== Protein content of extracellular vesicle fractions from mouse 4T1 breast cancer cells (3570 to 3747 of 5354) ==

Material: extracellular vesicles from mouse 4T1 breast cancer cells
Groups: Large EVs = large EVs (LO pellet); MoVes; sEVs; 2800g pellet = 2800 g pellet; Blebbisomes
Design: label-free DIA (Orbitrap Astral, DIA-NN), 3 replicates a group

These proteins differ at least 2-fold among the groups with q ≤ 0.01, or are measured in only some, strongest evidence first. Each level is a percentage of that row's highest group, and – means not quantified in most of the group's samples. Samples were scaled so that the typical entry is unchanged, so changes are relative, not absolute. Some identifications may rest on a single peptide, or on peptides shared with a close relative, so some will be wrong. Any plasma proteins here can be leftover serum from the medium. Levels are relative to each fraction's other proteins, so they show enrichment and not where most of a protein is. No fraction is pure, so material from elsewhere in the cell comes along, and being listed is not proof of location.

Ndufa1 (NADH dehydrogenase [ubiquinone] 1 alpha subcomplex subunit 1) [O35683]	Large EVs = 20, MoVes = 59, sEVs = –, 2800g pellet = 85, Blebbisomes = 100
Tradd (Tumor necrosis factor receptor type 1-associated DEATH domain protein) [Q3U0V2]	Large EVs = 100, MoVes = 26, sEVs = 87, 2800g pellet = 28, Blebbisomes = 74
Mettl9 (Protein-L-histidine N-pros-methyltransferase) [Q9EPL4]	Large EVs = 28, MoVes = 69, sEVs = 34, 2800g pellet = 23, Blebbisomes = 100
Fbxw2 (F-box/WD repeat-containing protein 2) [Q60584]	Large EVs = 11, MoVes = –, sEVs = 100, 2800g pellet = –, Blebbisomes = –
Vps26a (Vacuolar protein sorting-associated protein 26A) [P40336]	Large EVs = 100, MoVes = 37, sEVs = 47, 2800g pellet = 71, Blebbisomes = 78
Dcaf1 (DDB1- and CUL4-associated factor 1) [Q80TR8]	Large EVs = 19, MoVes = 100, sEVs = 64, 2800g pellet = 28, Blebbisomes = 19
Jak2 (Tyrosine-protein kinase JAK2) [Q62120]	Large EVs = 27, MoVes = 48, sEVs = 100, 2800g pellet = 16, Blebbisomes = 16
Tasor (Protein TASOR) [Q69ZR9]	Large EVs = 29, MoVes = –, sEVs = 100, 2800g pellet = 13, Blebbisomes = –
Rictor (Rapamycin-insensitive companion of mTOR) [Q6QI06]	Large EVs = 88, MoVes = 23, sEVs = 94, 2800g pellet = 28, Blebbisomes = 100
Znf687 (Zinc finger protein 687) [Q9D2D7]	Large EVs = 13, MoVes = –, sEVs = 28, 2800g pellet = –, Blebbisomes = 100
Ywhag (14-3-3 protein gamma) [P61982]	Large EVs = 100, MoVes = 61, sEVs = 38, 2800g pellet = 40, Blebbisomes = 89
Akap8 (A-kinase anchor protein 8) [Q9DBR0]	Large EVs = 67, MoVes = –, sEVs = 67, 2800g pellet = 100, Blebbisomes = 23
Prss27 (Serine protease 27) [Q8BJR6]	Large EVs = 33, MoVes = 18, sEVs = 100, 2800g pellet = 59, Blebbisomes = –
Stub1 (E3 ubiquitin-protein ligase CHIP) [Q9WUD1]	Large EVs = 66, MoVes = 27, sEVs = 100, 2800g pellet = 48, Blebbisomes = 50
Ppp2r5a (Serine/threonine-protein phosphatase 2A 56 kDa regulatory subunit alpha isoform) [Q6PD03]	Large EVs = 100, MoVes = 25, sEVs = 64, 2800g pellet = 97, Blebbisomes = 55
Map2k3 (Dual specificity mitogen-activated protein kinase kinase 3) [O09110]	Large EVs = 98, MoVes = 22, sEVs = 100, 2800g pellet = 30, Blebbisomes = 73
Exoc6b (Exocyst complex component 6B) [A6H5Z3]	Large EVs = 100, MoVes = –, sEVs = 37, 2800g pellet = 76, Blebbisomes = 75
Ddx47 (Probable ATP-dependent RNA helicase DDX47) [Q9CWX9]	Large EVs = 54, MoVes = –, sEVs = 100, 2800g pellet = 27, Blebbisomes = 60
Pyroxd2 (Pyridine nucleotide-disulfide oxidoreductase domain-containing protein 2) [Q3U4I7]	Large EVs = 28, MoVes = 48, sEVs = –, 2800g pellet = 100, Blebbisomes = 46
Lmbrd1 (Lysosomal cobalamin transport escort protein LMBD1) [Q8K0B2]	Large EVs = 44, MoVes = 28, sEVs = 93, 2800g pellet = 100, Blebbisomes = 62
Stk11ip (Serine/threonine-protein kinase 11-interacting protein) [Q3TAA7]	Large EVs = 36, MoVes = 83, sEVs = 23, 2800g pellet = 49, Blebbisomes = 100
Slc39a14 (Metal cation symporter ZIP14) [Q75N73]	Large EVs = 37, MoVes = 100, sEVs = 78, 2800g pellet = 38, Blebbisomes = 46
Itgb4 (Integrin beta-4) [A2A863]	Large EVs = 55, MoVes = 100, sEVs = 64, 2800g pellet = 76, Blebbisomes = 45
Ier3ip1 (Immediate early response 3-interacting protein 1) [Q9CR20]	Large EVs = 37, MoVes = 15, sEVs = 10, 2800g pellet = 97, Blebbisomes = 100
Dnajc2 (DnaJ homolog subfamily C member 2) [P54103]	Large EVs = 100, MoVes = 27, sEVs = 43, 2800g pellet = 53, Blebbisomes = 48
Memo1 (Protein MEMO1) [Q91VH6]	Large EVs = 69, MoVes = 34, sEVs = 100, 2800g pellet = 53, Blebbisomes = 50
Cyp4f14 (Leukotriene-B4 omega-hydroxylase 3) [Q9EP75]	Large EVs = 55, MoVes = –, sEVs = 17, 2800g pellet = 100, Blebbisomes = 98
Rmnd5a (E3 ubiquitin-protein ligase RMND5A) [Q80YQ8]	Large EVs = 45, MoVes = –, sEVs = 100, 2800g pellet = 30, Blebbisomes = 26
Rrbp1 (Ribosome-binding protein 1) [Q99PL5]	Large EVs = 95, MoVes = 92, sEVs = 21, 2800g pellet = 100, Blebbisomes = 52
Ncoa4 (Nuclear receptor coactivator 4) [Q5U4H9]	Large EVs = 20, MoVes = 71, sEVs = 43, 2800g pellet = –, Blebbisomes = 100
Ldhb (L-lactate dehydrogenase B chain) [P16125]	Large EVs = 39, MoVes = 13, sEVs = 88, 2800g pellet = 19, Blebbisomes = 100
Mfsd8 (Major facilitator superfamily domain-containing protein 8) [Q8BH31]	Large EVs = 20, MoVes = 100, sEVs = 46, 2800g pellet = 51, Blebbisomes = 51
Tbc1d15 (TBC1 domain family member 15) [Q9CXF4]	Large EVs = 100, MoVes = 35, sEVs = 74, 2800g pellet = 55, Blebbisomes = 91
Trim33 (E3 ubiquitin-protein ligase TRIM33) [Q99PP7]	Large EVs = 48, MoVes = –, sEVs = 100, 2800g pellet = 28, Blebbisomes = 30
Lsm6 (U6 snRNA-associated Sm-like protein LSm6) [P62313]	Large EVs = 100, MoVes = 31, sEVs = 53, 2800g pellet = 82, Blebbisomes = 47
Ppat (Amidophosphoribosyltransferase) [Q8CIH9]	Large EVs = 100, MoVes = 31, sEVs = 66, 2800g pellet = 66, Blebbisomes = 55
Utp15 (U3 small nucleolar RNA-associated protein 15 homolog) [Q8C7V3]	Large EVs = 61, MoVes = –, sEVs = 100, 2800g pellet = 71, Blebbisomes = 38
Guf1 (Translation factor Guf1, mitochondrial) [Q8C3X4]	Large EVs = 25, MoVes = 55, sEVs = 19, 2800g pellet = 40, Blebbisomes = 100
Col2a1 (Collagen alpha-1(II) chain) [P28481]	Large EVs = 17, MoVes = –, sEVs = 100, 2800g pellet = 41, Blebbisomes = –
Derpc (Decreased expression in renal and prostate cancer protein) [P0CG14]	Large EVs = 6, MoVes = –, sEVs = 100, 2800g pellet = 11, Blebbisomes = –
Acot7 (Cytosolic acyl coenzyme A thioester hydrolase) [Q91V12]	Large EVs = 43, MoVes = 100, sEVs = 38, 2800g pellet = 57, Blebbisomes = 70
Fabp5 (Fatty acid-binding protein 5) [Q05816]	Large EVs = 70, MoVes = 100, sEVs = 62, 2800g pellet = 35, Blebbisomes = 54
Slc19a2 (Thiamine transporter 1) [Q9EQN9]	Large EVs = 19, MoVes = 100, sEVs = 14, 2800g pellet = 34, Blebbisomes = 23
Arhgef5 (Rho guanine nucleotide exchange factor 5) [E9Q7D5]	Large EVs = 92, MoVes = 34, sEVs = 60, 2800g pellet = 24, Blebbisomes = 100
Cdc16 (Cell division cycle protein 16 homolog) [Q8R349]	Large EVs = 45, MoVes = –, sEVs = 100, 2800g pellet = 41, Blebbisomes = 44
Rnmt (mRNA cap guanine-N(7) methyltransferase) [Q9D0L8]	Large EVs = 83, MoVes = –, sEVs = 100, 2800g pellet = 64, Blebbisomes = 20
Pear1 (Platelet endothelial aggregation receptor 1) [Q8VIK5]	Large EVs = 12, MoVes = 21, sEVs = 100, 2800g pellet = –, Blebbisomes = 21
Ak1 (Adenylate kinase isoenzyme 1) [Q9R0Y5]	Large EVs = 30, MoVes = –, sEVs = 36, 2800g pellet = 14, Blebbisomes = 100
Lpcat4 (Lysophospholipid acyltransferase LPCAT4) [Q6NVG1]	Large EVs = 69, MoVes = –, sEVs = 24, 2800g pellet = 46, Blebbisomes = 100
Mob3b (MOB kinase activator 3B) [Q8VE04]	Large EVs = 16, MoVes = –, sEVs = 100, 2800g pellet = –, Blebbisomes = 22
Tom1 (Target of Myb1 membrane trafficking protein) [O88746]	Large EVs = 48, MoVes = 54, sEVs = 100, 2800g pellet = 28, Blebbisomes = 54
Arhgef12 (Rho guanine nucleotide exchange factor 12) [Q8R4H2]	Large EVs = 70, MoVes = 32, sEVs = 100, 2800g pellet = 28, Blebbisomes = 73
Fgfr1 (Fibroblast growth factor receptor 1) [P16092]	Large EVs = 15, MoVes = –, sEVs = 100, 2800g pellet = –, Blebbisomes = –
Stambp (STAM-binding protein) [Q9CQ26]	Large EVs = 29, MoVes = 21, sEVs = 100, 2800g pellet = 19, Blebbisomes = 23
Pgm1 (Phosphoglucomutase-1) [Q9D0F9]	Large EVs = 100, MoVes = 39, sEVs = 86, 2800g pellet = 93, Blebbisomes = 60
Xrn2 (5'-3' exoribonuclease 2) [Q9DBR1]	Large EVs = 100, MoVes = –, sEVs = 76, 2800g pellet = 78, Blebbisomes = 33
Rell1 (RELT-like protein 1) [Q8K2J7]	Large EVs = 39, MoVes = 53, sEVs = 100, 2800g pellet = 25, Blebbisomes = 43
Rin1 (Ras and Rab interactor 1) [Q921Q7]	Large EVs = 100, MoVes = –, sEVs = 69, 2800g pellet = 26, Blebbisomes = 63
Tln1 (Talin-1) [P26039]	Large EVs = 100, MoVes = 45, sEVs = 87, 2800g pellet = 79, Blebbisomes = 94
Dysf (Dysferlin) [Q9ESD7]	Large EVs = 24, MoVes = –, sEVs = –, 2800g pellet = 100, Blebbisomes = 34
Ppp1r9b (Neurabin-2) [Q6R891]	Large EVs = 95, MoVes = 28, sEVs = 24, 2800g pellet = 25, Blebbisomes = 100
Dazap1 (DAZ-associated protein 1) [Q9JII5]	Large EVs = 100, MoVes = –, sEVs = 85, 2800g pellet = 85, Blebbisomes = 29
Zmym2 (Zinc finger MYM-type protein 2) [Q9CU65]	Large EVs = 15, MoVes = 100, sEVs = 34, 2800g pellet = 90, Blebbisomes = 22
Fxr1 (RNA-binding protein FXR1) [Q61584]	Large EVs = 100, MoVes = 13, sEVs = 44, 2800g pellet = 36, Blebbisomes = 81
Med24 (Mediator of RNA polymerase II transcription subunit 24) [Q99K74]	Large EVs = 60, MoVes = –, sEVs = 98, 2800g pellet = 100, Blebbisomes = 32
Ehbp1l1 (EH domain-binding protein 1-like protein 1) [Q99MS7]	Large EVs = 79, MoVes = 80, sEVs = 100, 2800g pellet = 27, Blebbisomes = 93
Spg21 (Maspardin) [Q9CQC8]	Large EVs = 81, MoVes = 31, sEVs = 82, 2800g pellet = 48, Blebbisomes = 100
Utp25 (U3 small nucleolar RNA-associated protein 25 homolog) [Q8BTT6]	Large EVs = 33, MoVes = –, sEVs = 100, 2800g pellet = 18, Blebbisomes = 41
Lgalsl (Galectin-related protein) [Q8VED9]	Large EVs = 45, MoVes = 78, sEVs = 100, 2800g pellet = 29, Blebbisomes = 45
Lig1 (DNA ligase 1) [P37913]	Large EVs = 57, MoVes = –, sEVs = 100, 2800g pellet = 24, Blebbisomes = 42
Prdx6 (Peroxiredoxin-6) [O08709]	Large EVs = 100, MoVes = 44, sEVs = 53, 2800g pellet = 83, Blebbisomes = 66
Psmd10 (26S proteasome non-ATPase regulatory subunit 10) [Q9Z2X2]	Large EVs = 88, MoVes = 25, sEVs = 100, 2800g pellet = 40, Blebbisomes = 94
Epb41l4b (Band 4.1-like protein 4B) [Q9JMC8]	Large EVs = 24, MoVes = 18, sEVs = 100, 2800g pellet = 18, Blebbisomes = 21
Hectd3 (E3 ubiquitin-protein ligase HECTD3) [Q3U487]	Large EVs = 38, MoVes = –, sEVs = 100, 2800g pellet = 49, Blebbisomes = 29
Ppig (Peptidyl-prolyl cis-trans isomerase G) [A2AR02]	Large EVs = 53, MoVes = –, sEVs = 100, 2800g pellet = 25, Blebbisomes = 23
Oga (Protein O-GlcNAcase) [Q9EQQ9]	Large EVs = 100, MoVes = 35, sEVs = 76, 2800g pellet = 82, Blebbisomes = 67
Gtpbp4 (GTP-binding protein 4) [Q99ME9]	Large EVs = 44, MoVes = –, sEVs = 100, 2800g pellet = 44, Blebbisomes = 33
Fxr2 (RNA-binding protein FXR2) [Q9WVR4]	Large EVs = 86, MoVes = –, sEVs = 42, 2800g pellet = 26, Blebbisomes = 100
Rab11fip5 (Rab11 family-interacting protein 5) [Q8R361]	Large EVs = 85, MoVes = 25, sEVs = 57, 2800g pellet = 41, Blebbisomes = 100
Elp2 (Elongator complex protein 2) [Q91WG4]	Large EVs = 100, MoVes = 16, sEVs = 53, 2800g pellet = 30, Blebbisomes = 48
S100a13 (Protein S100-A13) [P97352]	Large EVs = 62, MoVes = 24, sEVs = 41, 2800g pellet = 100, Blebbisomes = 18
Smyd5 (Protein-lysine N-trimethyltransferase SMYD5) [Q3TYX3]	Large EVs = 100, MoVes = 28, sEVs = 87, 2800g pellet = 43, Blebbisomes = 60
Spag5 (Sperm-associated antigen 5) [Q7TME2]	Large EVs = 64, MoVes = –, sEVs = 78, 2800g pellet = 11, Blebbisomes = 100
Moxd1 (DBH-like monooxygenase protein 1) [Q9CXI3]	Large EVs = 78, MoVes = 95, sEVs = 100, 2800g pellet = 73, Blebbisomes = 41
Urah (5-hydroxyisourate hydrolase) [Q9CRB3]	Large EVs = 100, MoVes = 21, sEVs = 50, 2800g pellet = 70, Blebbisomes = 39
Ptk2 (Focal adhesion kinase 1) [P34152]	Large EVs = 81, MoVes = 32, sEVs = 100, 2800g pellet = 62, Blebbisomes = 63
Zc3hav1 (Zinc finger CCCH-type antiviral protein 1) [Q3UPF5]	Large EVs = 43, MoVes = 33, sEVs = 100, 2800g pellet = 24, Blebbisomes = 30
Cmtm4 (CKLF-like MARVEL transmembrane domain-containing protein 4) [Q8CJ61]	Large EVs = 84, MoVes = –, sEVs = 100, 2800g pellet = 94, Blebbisomes = 29
Aph1a (Gamma-secretase subunit APH-1A) [Q8BVF7]	Large EVs = 31, MoVes = 100, sEVs = 35, 2800g pellet = 49, Blebbisomes = 32
Ripor1 (Rho family-interacting cell polarization regulator 1) [Q68FE6]	Large EVs = 71, MoVes = 37, sEVs = 100, 2800g pellet = 25, Blebbisomes = 65
Col5a1 (Collagen alpha-1(V) chain) [O88207]	Large EVs = 21, MoVes = 87, sEVs = 100, 2800g pellet = 35, Blebbisomes = 30
Ptbp3 (Polypyrimidine tract-binding protein 3) [Q8BHD7]	Large EVs = 100, MoVes = 23, sEVs = 78, 2800g pellet = 21, Blebbisomes = 64
Usp5 (Ubiquitin carboxyl-terminal hydrolase 5) [P56399]	Large EVs = 100, MoVes = 36, sEVs = 97, 2800g pellet = 50, Blebbisomes = 69
Ptprc (Receptor-type tyrosine-protein phosphatase C) [P06800]	Large EVs = 22, MoVes = –, sEVs = 100, 2800g pellet = –, Blebbisomes = –
Etf1 (Eukaryotic peptide chain release factor subunit 1) [Q8BWY3]	Large EVs = 100, MoVes = 37, sEVs = 56, 2800g pellet = 81, Blebbisomes = 78
Ppp1r7 (Protein phosphatase 1 regulatory subunit 7) [Q3UM45]	Large EVs = 88, MoVes = 35, sEVs = 100, 2800g pellet = 83, Blebbisomes = 56
Rnf123 (E3 ubiquitin-protein ligase RNF123) [Q5XPI3]	Large EVs = 100, MoVes = 28, sEVs = 92, 2800g pellet = 88, Blebbisomes = 86
Abcf3 (ATP-binding cassette sub-family F member 3) [Q8K268]	Large EVs = 91, MoVes = –, sEVs = 64, 2800g pellet = 16, Blebbisomes = 100
Sh3bgrl (Adapter Sh3bgrl) [Q9JJU8]	Large EVs = 53, MoVes = 100, sEVs = 37, 2800g pellet = 41, Blebbisomes = 43
Dag1 (Dystroglycan 1) [Q62165]	Large EVs = 33, MoVes = 100, sEVs = 79, 2800g pellet = 64, Blebbisomes = 47
Chdh (Choline dehydrogenase, mitochondrial) [Q8BJ64]	Large EVs = –, MoVes = 100, sEVs = –, 2800g pellet = 14, Blebbisomes = 47
Psat1 (Phosphoserine aminotransferase) [Q99K85]	Large EVs = 100, MoVes = 56, sEVs = 92, 2800g pellet = 46, Blebbisomes = 48
Srebf2 (Sterol regulatory element-binding protein 2) [Q3U1N2]	Large EVs = 11, MoVes = –, sEVs = –, 2800g pellet = –, Blebbisomes = 100
Gnas (Guanine nucleotide-binding protein G(s) subunit alpha isoforms XLas) [Q6R0H7]	Large EVs = 87, MoVes = 92, sEVs = 98, 2800g pellet = 43, Blebbisomes = 100
Tor3a (Torsin-3A) [Q9ER38]	Large EVs = 27, MoVes = 100, sEVs = 40, 2800g pellet = 41, Blebbisomes = 34
Asap2 (Arf-GAP with SH3 domain, ANK repeat and PH domain-containing protein 2) [Q7SIG6]	Large EVs = 100, MoVes = 33, sEVs = 85, 2800g pellet = 75, Blebbisomes = 48
Dab2ip (Disabled homolog 2-interacting protein) [Q3UHC7]	Large EVs = 100, MoVes = 27, sEVs = 100, 2800g pellet = 50, Blebbisomes = 95
Gtf2a1 (Transcription initiation factor IIA subunit 1) [Q99PM3]	Large EVs = 100, MoVes = –, sEVs = 68, 2800g pellet = 65, Blebbisomes = 21
Plxnd1 (Plexin-D1) [Q3UH93]	Large EVs = 11, MoVes = –, sEVs = 100, 2800g pellet = –, Blebbisomes = –
Tmcc3 (Transmembrane and coiled-coil domain protein 3) [Q8R310]	Large EVs = 71, MoVes = –, sEVs = 23, 2800g pellet = 96, Blebbisomes = 100
Aimp1 (Aminoacyl tRNA synthase complex-interacting multifunctional protein 1) [P31230]	Large EVs = 43, MoVes = 100, sEVs = 39, 2800g pellet = 34, Blebbisomes = 60
Pde2a (cGMP-dependent 3',5'-cyclic phosphodiesterase) [Q922S4]	Large EVs = 7, MoVes = 100, sEVs = 42, 2800g pellet = 32, Blebbisomes = 42
Rab27b (Ras-related protein Rab-27B) [Q99P58]	Large EVs = 94, MoVes = 32, sEVs = 100, 2800g pellet = 73, Blebbisomes = 42
Ears2 (Nondiscriminating glutamyl-tRNA synthetase EARS2, mitochondrial) [Q9CXJ1]	Large EVs = 13, MoVes = 45, sEVs = 12, 2800g pellet = 21, Blebbisomes = 100
St7 (Suppressor of tumorigenicity 7 protein) [Q99M96]	Large EVs = 26, MoVes = 52, sEVs = 9, 2800g pellet = 49, Blebbisomes = 100
Sirt2 (NAD-dependent protein deacetylase sirtuin-2) [Q8VDQ8]	Large EVs = 81, MoVes = 23, sEVs = 63, 2800g pellet = 100, Blebbisomes = 40
Psme3 (Proteasome activator complex subunit 3) [P61290]	Large EVs = 87, MoVes = –, sEVs = 83, 2800g pellet = 100, Blebbisomes = 41
Spag9 (C-Jun-amino-terminal kinase-interacting protein 4) [Q58A65]	Large EVs = 100, MoVes = 37, sEVs = 54, 2800g pellet = 95, Blebbisomes = 73
Bloc1s5 (Biogenesis of lysosome-related organelles complex 1 subunit 5) [Q8R015]	Large EVs = 93, MoVes = –, sEVs = 28, 2800g pellet = 100, Blebbisomes = 41
Frmd4a (FERM domain-containing protein 4A) [Q8BIE6]	Large EVs = 22, MoVes = 58, sEVs = 100, 2800g pellet = 33, Blebbisomes = 41
Ntmt1 (N-terminal Xaa-Pro-Lys N-methyltransferase 1) [Q8R2U4]	Large EVs = 47, MoVes = 23, sEVs = 100, 2800g pellet = 20, Blebbisomes = 87
Plekha7 (Pleckstrin homology domain-containing family A member 7) [Q3UIL6]	Large EVs = 21, MoVes = 100, sEVs = 33, 2800g pellet = 11, Blebbisomes = 33
Prepl (Prolyl endopeptidase-like) [Q8C167]	Large EVs = 30, MoVes = 100, sEVs = 18, 2800g pellet = 46, Blebbisomes = 97
Dipk2a (Divergent protein kinase domain 2A) [Q3USZ8]	Large EVs = 21, MoVes = 100, sEVs = 53, 2800g pellet = 54, Blebbisomes = 41
Tarbp1 (tRNA (guanosine(18)-2'-O)-methyltransferase TARBP1) [E9Q368]	Large EVs = 100, MoVes = 46, sEVs = 90, 2800g pellet = 23, Blebbisomes = 77
Large2 (Xylosyl- and glucuronyltransferase LARGE2) [Q5XPT3]	Large EVs = 21, MoVes = 100, sEVs = 43, 2800g pellet = 33, Blebbisomes = 17
Chmp1a (Charged multivesicular body protein 1a) [Q921W0]	Large EVs = 64, MoVes = 32, sEVs = 100, 2800g pellet = 46, Blebbisomes = 35
Mien1 (Migration and invasion enhancer 1) [Q9CQ86]	Large EVs = 56, MoVes = 100, sEVs = 21, 2800g pellet = 23, Blebbisomes = 62
Bloc1s2 (Biogenesis of lysosome-related organelles complex 1 subunit 2) [Q9CWG9]	Large EVs = 100, MoVes = 21, sEVs = 34, 2800g pellet = 99, Blebbisomes = 45
Pdrg1 (p53 and DNA damage-regulated protein 1) [P59048]	Large EVs = 100, MoVes = –, sEVs = 16, 2800g pellet = 81, Blebbisomes = 22
Cog7 (Conserved oligomeric Golgi complex subunit 7) [Q3UM29]	Large EVs = 100, MoVes = –, sEVs = 64, 2800g pellet = 66, Blebbisomes = 30
Abcb11 (Bile salt export pump) [Q9QY30]	Large EVs = 16, MoVes = 100, sEVs = 58, 2800g pellet = 23, Blebbisomes = 60
Pmepa1 (Protein TMEPAI) [Q9D7R2]	Large EVs = 11, MoVes = –, sEVs = 100, 2800g pellet = –, Blebbisomes = 76
Alg1 (Chitobiosyldiphosphodolichol beta-mannosyltransferase) [Q921Q3]	Large EVs = 12, MoVes = –, sEVs = –, 2800g pellet = 16, Blebbisomes = 100
Lpgat1 (Acyl-CoA:lysophosphatidylglycerol acyltransferase 1) [Q91YX5]	Large EVs = 64, MoVes = –, sEVs = 25, 2800g pellet = 83, Blebbisomes = 100
Srgap3 (SLIT-ROBO Rho GTPase-activating protein 3) [Q812A2]	Large EVs = 43, MoVes = 75, sEVs = 100, 2800g pellet = 28, Blebbisomes = 21
Cpsf3 (Cleavage and polyadenylation specificity factor subunit 3) [Q9QXK7]	Large EVs = 64, MoVes = 18, sEVs = 100, 2800g pellet = 37, Blebbisomes = 83
Taok3 (Serine/threonine-protein kinase TAO3) [Q8BYC6]	Large EVs = 79, MoVes = 48, sEVs = 100, 2800g pellet = 26, Blebbisomes = 70
Elmo3 (Engulfment and cell motility protein 3) [Q8BYZ7]	Large EVs = 100, MoVes = 38, sEVs = 60, 2800g pellet = 77, Blebbisomes = 20
Raf1 (RAF proto-oncogene serine/threonine-protein kinase) [Q99N57]	Large EVs = 100, MoVes = –, sEVs = 80, 2800g pellet = 22, Blebbisomes = 80
Tiprl (TIP41-like protein) [Q8BH58]	Large EVs = 100, MoVes = 25, sEVs = 62, 2800g pellet = 61, Blebbisomes = 52
Dtx2 (Probable E3 ubiquitin-protein ligase DTX2) [Q8R3P2]	Large EVs = 13, MoVes = 20, sEVs = 100, 2800g pellet = –, Blebbisomes = 15
Cfl1 (Cofilin-1) [P18760]	Large EVs = 100, MoVes = 42, sEVs = 70, 2800g pellet = 59, Blebbisomes = 100
Atg12 (Ubiquitin-like protein ATG12) [Q9CQY1]	Large EVs = 49, MoVes = –, sEVs = 35, 2800g pellet = 25, Blebbisomes = 100
Myorg (Myogenesis-regulating glycosidase) [Q69ZQ1]	Large EVs = 23, MoVes = –, sEVs = 25, 2800g pellet = 100, Blebbisomes = 28
Itgb1bp1 (Integrin beta-1-binding protein 1) [O35671]	Large EVs = 31, MoVes = –, sEVs = 100, 2800g pellet = –, Blebbisomes = 53
Ttc19 (Tetratricopeptide repeat protein 19, mitochondrial) [Q8CC21]	Large EVs = 20, MoVes = 52, sEVs = 19, 2800g pellet = 51, Blebbisomes = 100
Nuf2 (Kinetochore protein Nuf2) [Q99P69]	Large EVs = 22, MoVes = 18, sEVs = 19, 2800g pellet = –, Blebbisomes = 100
Tmem38b (Trimeric intracellular cation channel type B) [Q9DAV9]	Large EVs = 7, MoVes = –, sEVs = –, 2800g pellet = 100, Blebbisomes = 24
Mms19 (MMS19 nucleotide excision repair protein homolog) [Q9D071]	Large EVs = 100, MoVes = 13, sEVs = 67, 2800g pellet = 32, Blebbisomes = 78
Lmln (Leishmanolysin-like peptidase) [Q8BMN4]	Large EVs = 44, MoVes = 77, sEVs = 100, 2800g pellet = 49, Blebbisomes = 22
Nudt16l1 (Tudor-interacting repair regulator protein) [Q8VHN8]	Large EVs = 53, MoVes = 37, sEVs = 100, 2800g pellet = 28, Blebbisomes = 43
Hip1r (Huntingtin-interacting protein 1-related protein) [Q9JKY5]	Large EVs = 54, MoVes = 50, sEVs = 29, 2800g pellet = 44, Blebbisomes = 100
Klc3 (Kinesin light chain 3) [Q91W40]	Large EVs = 77, MoVes = 100, sEVs = 37, 2800g pellet = 38, Blebbisomes = 32
Spr (Sepiapterin reductase) [Q64105]	Large EVs = 100, MoVes = 33, sEVs = 88, 2800g pellet = 81, Blebbisomes = 46
Skt (Sickle tail protein) [A2AQ25]	Large EVs = 50, MoVes = 100, sEVs = 76, 2800g pellet = 34, Blebbisomes = 63
Slc25a45 (Solute carrier family 25 member 45) [Q8CFJ7]	Large EVs = 21, MoVes = 63, sEVs = –, 2800g pellet = 100, Blebbisomes = 27
Spint2 (Kunitz-type protease inhibitor 2) [Q9WU03]	Large EVs = 27, MoVes = 100, sEVs = 25, 2800g pellet = 50, Blebbisomes = 33
Gmppb (Mannose-1-phosphate guanylyltransferase catalytic subunit beta) [Q8BTZ7]	Large EVs = 100, MoVes = 27, sEVs = 99, 2800g pellet = 73, Blebbisomes = 54
mt-Nd2 (NADH-ubiquinone oxidoreductase chain 2) [P03893]	Large EVs = –, MoVes = 100, sEVs = –, 2800g pellet = 20, Blebbisomes = 21
Phlda1 (Pleckstrin homology-like domain family A member 1) [Q62392]	Large EVs = 19, MoVes = 28, sEVs = 100, 2800g pellet = –, Blebbisomes = 54
Thoc5 (THO complex subunit 5 homolog) [Q8BKT7]	Large EVs = 63, MoVes = 49, sEVs = 100, 2800g pellet = 66, Blebbisomes = 19
Akap1 (A-kinase anchor protein 1, mitochondrial) [O08715]	Large EVs = 28, MoVes = –, sEVs = 8, 2800g pellet = 56, Blebbisomes = 100
Zmym4 (Zinc finger MYM-type protein 4) [A2A791]	Large EVs = 15, MoVes = –, sEVs = 100, 2800g pellet = –, Blebbisomes = –
Rbm39 (RNA-binding protein 39) [Q8VH51]	Large EVs = 61, MoVes = 20, sEVs = 100, 2800g pellet = 50, Blebbisomes = 35
Kntc1 (Kinetochore-associated protein 1) [Q8C3Y4]	Large EVs = 50, MoVes = –, sEVs = 100, 2800g pellet = 32, Blebbisomes = 39
Osbpl2 (Oxysterol-binding protein-related protein 2) [Q8BX94]	Large EVs = 100, MoVes = 25, sEVs = 96, 2800g pellet = 57, Blebbisomes = 79
Syvn1 (E3 ubiquitin-protein ligase synoviolin) [Q9DBY1]	Large EVs = 27, MoVes = 79, sEVs = –, 2800g pellet = 100, Blebbisomes = 69
Capg (Macrophage-capping protein) [P24452]	Large EVs = 100, MoVes = 50, sEVs = 44, 2800g pellet = 88, Blebbisomes = 48
Cdc37l1 (Hsp90 co-chaperone Cdc37-like 1) [Q9CZP7]	Large EVs = 55, MoVes = –, sEVs = 100, 2800g pellet = 25, Blebbisomes = 15
Larp4b (La-related protein 4B) [Q6A0A2]	Large EVs = 100, MoVes = –, sEVs = 61, 2800g pellet = 28, Blebbisomes = 79
Rab12 (Ras-related protein Rab-12) [P35283]	Large EVs = 66, MoVes = 32, sEVs = 100, 2800g pellet = 59, Blebbisomes = 76
Hnrnpul1 (Heterogeneous nuclear ribonucleoprotein U-like protein 1) [Q8VDM6]	Large EVs = 53, MoVes = –, sEVs = 100, 2800g pellet = 56, Blebbisomes = 28
Hspa2 (Heat shock-related 70 kDa protein 2) [P17156]	Large EVs = 34, MoVes = 100, sEVs = 77, 2800g pellet = 41, Blebbisomes = 43
Ddr1 (Epithelial discoidin domain-containing receptor 1) [Q03146]	Large EVs = 17, MoVes = 57, sEVs = 100, 2800g pellet = 22, Blebbisomes = 23
Arg2 (Arginase-2, mitochondrial) [O08691]	Large EVs = 25, MoVes = 42, sEVs = 48, 2800g pellet = 100, Blebbisomes = 42
Prnd (Prion-like protein doppel) [Q9QUG3]	Large EVs = 46, MoVes = 47, sEVs = 100, 2800g pellet = 34, Blebbisomes = 51
Synj2bp (Synaptojanin-2-binding protein) [Q9D6K5]	Large EVs = 15, MoVes = 44, sEVs = 60, 2800g pellet = 70, Blebbisomes = 100